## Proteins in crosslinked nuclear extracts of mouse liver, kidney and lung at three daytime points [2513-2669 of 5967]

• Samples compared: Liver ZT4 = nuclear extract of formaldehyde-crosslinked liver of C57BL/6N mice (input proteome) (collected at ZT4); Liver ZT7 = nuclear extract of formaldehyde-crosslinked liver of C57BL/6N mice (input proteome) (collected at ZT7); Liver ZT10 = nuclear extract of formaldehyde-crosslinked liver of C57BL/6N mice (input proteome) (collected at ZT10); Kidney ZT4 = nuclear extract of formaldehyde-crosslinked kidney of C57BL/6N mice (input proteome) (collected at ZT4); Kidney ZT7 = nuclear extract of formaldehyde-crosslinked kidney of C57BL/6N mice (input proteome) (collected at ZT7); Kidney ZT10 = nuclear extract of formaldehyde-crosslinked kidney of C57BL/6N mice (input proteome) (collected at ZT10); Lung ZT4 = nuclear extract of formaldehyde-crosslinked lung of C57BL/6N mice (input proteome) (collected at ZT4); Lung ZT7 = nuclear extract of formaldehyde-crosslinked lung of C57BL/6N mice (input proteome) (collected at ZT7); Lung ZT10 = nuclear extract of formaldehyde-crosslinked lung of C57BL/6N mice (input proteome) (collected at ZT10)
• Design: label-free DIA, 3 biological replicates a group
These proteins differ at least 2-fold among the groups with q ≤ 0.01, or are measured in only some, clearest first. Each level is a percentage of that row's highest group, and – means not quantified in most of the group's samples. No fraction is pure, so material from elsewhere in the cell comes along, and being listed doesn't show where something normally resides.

Gene name	Protein id	Name	Liver ZT4	Liver ZT7	Liver ZT10	Kidney ZT4	Kidney ZT7	Kidney ZT10	Lung ZT4	Lung ZT7	Lung ZT10
Ugt1a2	P70691	UDP-glucuronosyltransferase 1-2	–	–	–	17	–	100	–	–	–
Dnajc2	P54103	DnaJ homolog subfamily C member 2	85	100	77	94	98	64	38	39	23
Usp40	Q8BWR4	Ubiquitin carboxyl-terminal hydrolase 40	85	100	99	47	26	47	33	36	36
Dnajc5	P60904	DnaJ homolog subfamily C member 5	–	–	20	31	31	63	83	91	100
Abitram	Q80ZQ9	Protein Abitram	16	–	41	44	35	100	66	75	50
Prkacb	P68181	cAMP-dependent protein kinase catalytic subunit beta	22	32	40	18	24	44	80	94	100
Prkca	P20444	Protein kinase C alpha type	10	12	16	26	8	15	68	76	100
Pex14	Q9R0A0	Peroxisomal membrane protein PEX14	100	61	58	88	82	30	21	22	18
Tmem87a	Q8BXN9	Transmembrane protein 87A	–	31	17	52	37	55	99	100	75
Etfrf1	Q91V16	Electron transfer flavoprotein regulatory factor 1	90	57	77	100	77	35	–	18	16
Rbm4b	Q8VE92	RNA-binding protein 4B	82	100	53	78	73	39	27	24	24
Dcp1a	Q91YD3	mRNA-decapping enzyme 1A	42	36	31	48	52	27	86	68	100
Dnajc13	G3X922	Isoform of D4AFX7, DnaJ heat shock protein family (Hsp40) member C13	17	25	26	52	69	100	21	22	28
Rab2a	P53994	Ras-related protein Rab-2A	32	43	40	68	44	81	81	100	77
Cdkl5	Q3UTQ8	Cyclin-dependent kinase-like 5	–	9	–	27	12	–	76	67	100
Secisbp2	Q3U1C4	Selenocysteine insertion sequence-binding protein 2	90	100	60	81	85	57	23	21	31
Il4i1	O09046	L-amino-acid oxidase	28	45	30	–	94	100	33	24	19
Rps23	P62267	Small ribosomal subunit protein uS12	44	100	82	23	25	64	15	13	15
Frmd4a	Q8BIE6	FERM domain-containing protein 4A	22	33	19	23	32	24	87	67	100
Clpp	O88696	ATP-dependent Clp protease proteolytic subunit, mitochondrial	51	35	66	100	67	65	29	40	24
Gipc2	Q9Z2H7	PDZ domain-containing protein GIPC2	–	–	–	94	85	100	32	39	30
Rogdi	Q3TDK6	Protein rogdi homolog	–	42	–	78	70	100	17	23	17
Zfand1	Q8BFR6	AN1-type zinc finger protein 1	71	98	79	90	95	100	28	30	29
Fv4	P11370	Retrovirus-related Env polyprotein from Fv-4 locus	–	–	18	100	–	74	68	61	35
Igha	A0A0A6YXW6	Immunoglobulin heavy constant alpha	44	41	100	12	–	–	9	24	11
Asrgl1	Q8C0M9	Isoaspartyl peptidase/L-asparaginase	36	21	40	36	28	35	82	100	45
Mcrip2	Q9CQB2	MAPK regulated corepressor interacting protein 2	28	18	14	100	74	37	–	–	–
Rbm10	Q99KG3	RNA-binding protein 10	71	100	29	67	60	28	20	21	29
Ebna1bp2	Q9D903	Probable rRNA-processing protein EBP2	100	99	49	51	79	22	37	25	59
U2surp	Q6NV83	U2 snRNP-associated SURP motif-containing protein	85	100	45	54	67	47	31	31	41
Eef1g	Q9D8N0	Elongation factor 1-gamma	62	100	81	23	27	42	33	31	31
Slfn5	Q8CBA2	Schlafen family member 5	17	21	24	32	39	62	66	71	100
Slc25a36	Q922G0	Solute carrier family 25 member 36	–	–	–	25	33	100	13	17	–
Azgp1	Q64726	Zinc-alpha-2-glycoprotein	62	56	49	40	26	15	76	100	51
Pnkd	Q69ZP3	Probable thioesterase PNKD	96	100	93	72	80	96	28	27	37
Helz2	E9QAM5	3'-5' exoribonuclease HELZ2	52	100	85	–	–	–	10	10	16
Srgap2	Q91Z67	SLIT-ROBO Rho GTPase-activating protein 2	37	36	44	26	38	36	88	84	100
Aars1	Q8BGQ7	Alanine--tRNA ligase, cytoplasmic	60	43	100	19	26	33	28	29	20
Eloa	Q8CB77	Elongin-A	77	100	43	46	48	30	24	24	31
Iap	P03975	IgE-binding protein	16	30	30	59	65	100	33	20	26
Adss2	P46664	Adenylosuccinate synthetase isozyme 2	28	46	29	61	100	57	29	33	24
Skt	A2AQ25	Sickle tail protein	37	43	29	34	43	28	71	64	100
Ncl	P09405	Nucleolin	100	72	37	45	51	18	23	23	32
Eif4g1	Q6NZJ6	Eukaryotic translation initiation factor 4 gamma 1	85	96	100	31	44	35	35	33	39
Ppp2r2a	Q6P1F6	Serine/threonine-protein phosphatase 2A 55 kDa regulatory subunit B alpha isoform	32	25	32	69	62	69	87	100	61
Cd5l	Q9QWK4	CD5 antigen-like	27	14	19	100	34	12	26	24	21
Atp6ap2	Q9CYN9	Renin receptor	24	19	19	100	55	45	47	49	42
Pcm1	Q9R0L6	Pericentriolar material 1 protein	25	36	31	92	100	91	80	54	88
Stk4	Q9JI11	Serine/threonine-protein kinase 4	34	39	44	39	39	33	97	100	85
Fam114a1	Q9D281	Protein Noxp20	45	49	57	31	26	20	99	100	68
Miga2	Q8BK03	Mitoguardin 2	95	92	100	37	26	60	31	33	31
Nck1	Q99M51	SH2/SH3 adapter protein Nck1	28	34	41	32	40	35	78	100	72
Mib1	Q80SY4	E3 ubiquitin-protein ligase MIB1	78	95	100	22	30	35	24	26	29
Nanp	Q9CPT3	N-acylneuraminate-9-phosphatase	51	93	100	31	53	59	31	24	22
Slc7a2	P18581	Cationic amino acid transporter 2	50	60	100	–	–	–	8	8	–
Tppp	Q7TQD2	Tubulin polymerization-promoting protein	71	76	55	39	21	22	100	93	74
Rbbp9	O88851	Serine hydrolase RBBP9	28	28	41	94	81	100	51	55	40
Imp3	Q921Y2	U3 small nucleolar ribonucleoprotein protein IMP3	58	100	25	39	32	18	13	–	14
Maged2	Q9ER67	MAGE family member D2	–	–	29	33	25	27	100	83	68
Cux1	P53564	Homeobox protein cut-like 1	33	30	29	100	98	54	49	40	61
Tbl3	Q8C4J7	Transducin beta-like protein 3	55	100	74	28	30	35	34	12	41
Frmd6	Q8C0V9	FERM domain-containing protein 6	–	–	–	–	–	11	77	59	100
Yap1	P46938	Transcriptional coactivator YAP1	17	25	23	54	47	30	84	85	100
Mavs	Q8VCF0	Mitochondrial antiviral-signaling protein	100	48	76	61	47	32	23	25	21
Get4	Q9D1H7	Golgi to ER traffic protein 4 homolog	29	69	50	94	97	100	87	83	80
Rnaset2a/Rnaset2b	C0HKG5	Ribonuclease T2-A	44	29	35	100	72	54	23	27	16
Plekha8	Q80W71	Pleckstrin homology domain-containing family A member 8	85	69	90	72	100	73	27	22	34
Zbtb20	Q8K0L9	Zinc finger and BTB domain-containing protein 20	66	100	52	49	80	40	22	21	32
Golph3l	Q8R088	Golgi phosphoprotein 3-like	16	23	22	100	94	40	77	81	47
As3mt	Q91WU5	Arsenite methyltransferase	53	44	100	81	80	79	38	50	26
Gpd2	Q64521	Glycerol-3-phosphate dehydrogenase, mitochondrial	47	17	60	39	42	86	93	100	74
Eif5b	Q05D44	Eukaryotic translation initiation factor 5B	81	100	75	39	46	41	35	34	36
Slc8a1	P70414	Sodium/calcium exchanger 1	–	–	–	41	33	100	18	18	22
Snx3	O70492	Sorting nexin-3	27	28	26	100	85	40	32	35	20
Surf1	P09925	Surfeit locus protein 1	93	49	78	57	60	100	24	40	30
Urod	P70697	Uroporphyrinogen decarboxylase	94	100	100	67	78	61	33	41	28
Myo19	Q5SV80	Unconventional myosin-XIX	15	18	34	61	52	100	–	10	9
Ppp1r13b	Q62415	Apoptosis-stimulating of p53 protein 1	34	38	27	33	41	24	88	76	100
Rpl10a	P53026	Large ribosomal subunit protein uL1	47	100	74	23	28	29	19	18	27
Stx6	Q9JKK1	Syntaxin-6	24	21	30	89	71	42	98	100	84
C1qa	P98086	Complement C1q subcomponent subunit A	15	75	30	100	59	92	86	93	64
Zfyve1	Q810J8	Zinc finger FYVE domain-containing protein 1	69	100	83	28	30	39	29	33	38
Agfg1	Q8K2K6	Arf-GAP domain and FG repeat-containing protein 1	36	33	28	54	46	32	96	96	100
Ppp2ca	P63330	Serine/threonine-protein phosphatase 2A catalytic subunit alpha isoform	24	24	38	24	29	45	68	100	74
Mapkapk3	Q3UMW7	MAP kinase-activated protein kinase 3	36	30	30	64	54	68	100	90	80
Clasp1	Q80TV8	CLIP-associating protein 1	29	38	30	29	40	48	82	70	100
Pkd2	O35245	Polycystin-2	–	–	21	65	59	100	74	81	87
Vps29	Q9QZ88	Vacuolar protein sorting-associated protein 29	24	39	43	54	40	100	43	46	33
Wdr55	Q9CX97	WD repeat-containing protein 55	67	63	49	90	100	56	33	23	32
Ahsg	P29699	Alpha-2-HS-glycoprotein	18	20	18	57	30	15	91	100	41
Cyc1	Q9D0M3	Cytochrome c1, heme protein, mitochondrial	70	42	35	100	59	97	21	33	16
Rragc	Q99K70	Ras-related GTP-binding protein C	24	20	36	48	45	100	58	62	41
Rpl8	P62918	Large ribosomal subunit protein uL2	61	98	100	23	31	41	17	15	27
Pdk1	Q8BFP9	[Pyruvate dehydrogenase (acetyl-transferring)] kinase isozyme 1, mitochondrial	58	45	100	49	45	66	28	30	27
Hm13	Q9D8V0	Signal peptide peptidase	55	85	67	20	25	52	53	100	57
Pacsin2	Q9WVE8	Protein kinase C and casein kinase substrate in neurons protein 2	27	33	27	100	84	73	77	86	75
Trim47	Q8C0E3	E3 ubiquitin-protein ligase TRIM47	28	39	29	62	100	78	66	64	81
Lcmt1	A0A0U1RNF2	Isoform of A2RTH5, Leucine carboxyl methyltransferase 1	30	36	59	69	89	100	67	79	45
Tut7	Q5BLK4	Terminal uridylyltransferase 7	63	81	100	18	22	20	39	35	44
Erbin	Q80TH2	Erbin	40	45	29	79	80	50	79	85	100
Pdpk1	Q9Z2A0	3-phosphoinositide-dependent protein kinase 1	22	44	46	61	79	100	98	96	76
Abhd6	Q8R2Y0	Monoacylglycerol lipase ABHD6	70	100	84	29	26	62	23	22	21
Mipep	A6H611	Mitochondrial intermediate peptidase	76	54	100	56	52	95	24	21	18
Gpx4	O70325	Phospholipid hydroperoxide glutathione peroxidase GPX4	38	31	45	96	92	100	63	78	58
Setd7	Q8VHL1	Histone-lysine N-methyltransferase SETD7	–	–	16	38	26	33	73	100	43
Nme2	Q01768	Nucleoside diphosphate kinase B	42	44	61	100	73	86	33	39	23
Scarb2	O35114	Lysosome membrane protein 2	53	24	50	35	35	16	99	100	65
Tor1aip2	Q8BYU6	Torsin-1A-interacting protein 2	100	42	75	26	23	30	43	48	38
Grk6	O70293	G protein-coupled receptor kinase 6	21	22	37	25	20	58	100	95	97
Ogfod3	Q9D136	2-oxoglutarate and iron-dependent oxygenase domain-containing protein 3	67	91	36	82	53	100	25	22	27
Extl3	Q9WVL6	Exostosin-like 3	–	26	20	28	23	42	91	100	90
Kctd10	Q922M3	BTB/POZ domain-containing adapter for CUL3-mediated RhoA degradation protein 3	31	54	40	16	20	26	73	77	100
Trappc9	Q3U0M1	Trafficking protein particle complex subunit 9	20	34	33	39	53	100	60	57	69
Sec63	Q8VHE0	Translocation protein SEC63 homolog	66	97	100	14	19	23	16	17	30
Sugct	Q7TNE1	Succinyl-CoA:glutarate CoA-transferase	21	18	31	62	58	100	–	–	–
Adi1	Q99JT9	Acireductone dioxygenase	75	46	100	49	45	30	43	40	18
Gfm1	Q8K0D5	Elongation factor G, mitochondrial	58	39	88	54	68	100	22	24	20
Ppp1r1b	Q60829	Protein phosphatase 1 regulatory subunit 1B	–	–	–	100	58	62	–	13	25
Matr3	Q8K310	Matrin-3	92	100	57	79	90	60	40	33	45
Cept1	Q8BGS7	Choline/ethanolaminephosphotransferase 1	87	88	100	10	14	22	28	33	47
Slc5a11	Q8K0E3	Sodium/myo-inositol cotransporter 2	–	–	–	15	45	100	–	–	–
Dcun1d3	Q8K0V2	DCN1-like protein 3	–	–	17	39	33	18	92	100	97
Pgghg	Q8BP56	Protein-glucosylgalactosylhydroxylysine glucosidase	74	94	100	34	33	29	25	28	19
Rbm26	Q6NZN0	RNA-binding protein 26	99	100	68	73	80	52	32	28	36
Oxsm	Q9D404	3-oxoacyl-[acyl-carrier-protein] synthase, mitochondrial	59	39	100	43	41	95	24	35	26
Rilp	Q5ND29	Rab-interacting lysosomal protein	100	91	90	62	46	24	27	23	24
Lta4h	P24527	Leukotriene A-4 hydrolase	25	28	49	27	31	56	75	100	58
Nr2f6	P43136	Nuclear receptor subfamily 2 group F member 6	100	60	77	79	72	75	34	30	19
Cep135	Q6P5D4	Centrosomal protein of 135 kDa	22	20	12	14	39	26	61	14	100
Pkn1	P70268	Serine/threonine-protein kinase N1	35	26	34	47	53	66	96	92	100
Mars2	Q499X9	Methionine--tRNA ligase, mitochondrial	15	18	21	41	50	100	29	25	24
Rassf8	Q8CJ96	Ras association domain-containing protein 8	43	54	27	39	39	31	87	78	100
Trappc2	Q9CQP2	Trafficking protein particle complex subunit 2	13	22	18	100	33	36	30	40	36
Ufl1	Q8CCJ3	E3 UFM1-protein ligase 1	80	81	100	22	24	35	32	36	39
Ppif	Q99KR7	Peptidyl-prolyl cis-trans isomerase F, mitochondrial	63	40	71	100	68	73	22	36	27
Tef	Q9JLC6	Thyrotroph embryonic factor	59	84	100	30	72	46	16	–	68
Arfip1	G5E8V9	Arfaptin-1	33	24	47	89	81	73	92	100	97
Prkra	Q9WTX2	Interferon-inducible double-stranded RNA-dependent protein kinase activator A	69	100	68	62	48	41	27	24	29
Pde2a	Q922S4	cGMP-dependent 3',5'-cyclic phosphodiesterase	71	75	100	30	47	91	18	24	26
Gopc	Q8BH60	Golgi-associated PDZ and coiled-coil motif-containing protein	59	99	57	100	87	93	42	36	33
Septin2	P42208	Septin-2	31	45	30	54	35	34	85	100	99
Ptpra	P18052	Receptor-type tyrosine-protein phosphatase alpha	26	29	32	62	51	54	74	79	100
Igkv8-24	A0A140T8P5	Immunoglobulin kappa chain variable 8-24	–	–	–	100	12	–	18	–	–
Loxl4	Q924C6	Lysyl oxidase homolog 4	60	100	70	45	15	20	–	–	–
Dctn3	Q9Z0Y1	Dynactin subunit 3	28	27	39	62	54	52	82	100	86
Ss18	Q62280	Protein SSXT	62	50	56	53	66	13	79	89	100
Kif2a	P28740	Kinesin-like protein KIF2A	21	27	22	21	22	29	70	63	100
Mlip	Q5FW52	Muscular LMNA-interacting protein	27	58	51	100	37	17	25	9	24
Slc22a13	Q6A4L0	Solute carrier family 22 member 13	–	–	–	17	15	100	–	–	–
Atp5pd	Q9DCX2	ATP synthase peripheral stalk subunit d, mitochondrial	84	17	70	100	75	62	39	44	24
Stau1	Q9Z108	Double-stranded RNA-binding protein Staufen homolog 1	100	94	85	48	45	27	31	27	48
Bles03	Q8VD62	UPF0696 protein C11orf68 homolog	17	26	21	70	65	41	77	100	33
Ddo	Q922Z0	D-aspartate oxidase	24	24	26	57	100	97	–	–	–
Tfam	P40630	Transcription factor A, mitochondrial	89	71	54	100	69	42	22	25	28
Pja1	O55176	E3 ubiquitin-protein ligase Praja-1	98	100	100	38	53	21	36	39	47
Eva1b	Q8K2Y3	Protein eva-1 homolog B	–	–	–	74	35	16	100	59	61
Rit1	P70426	GTP-binding protein Rit1	13	–	–	20	–	65	72	79	100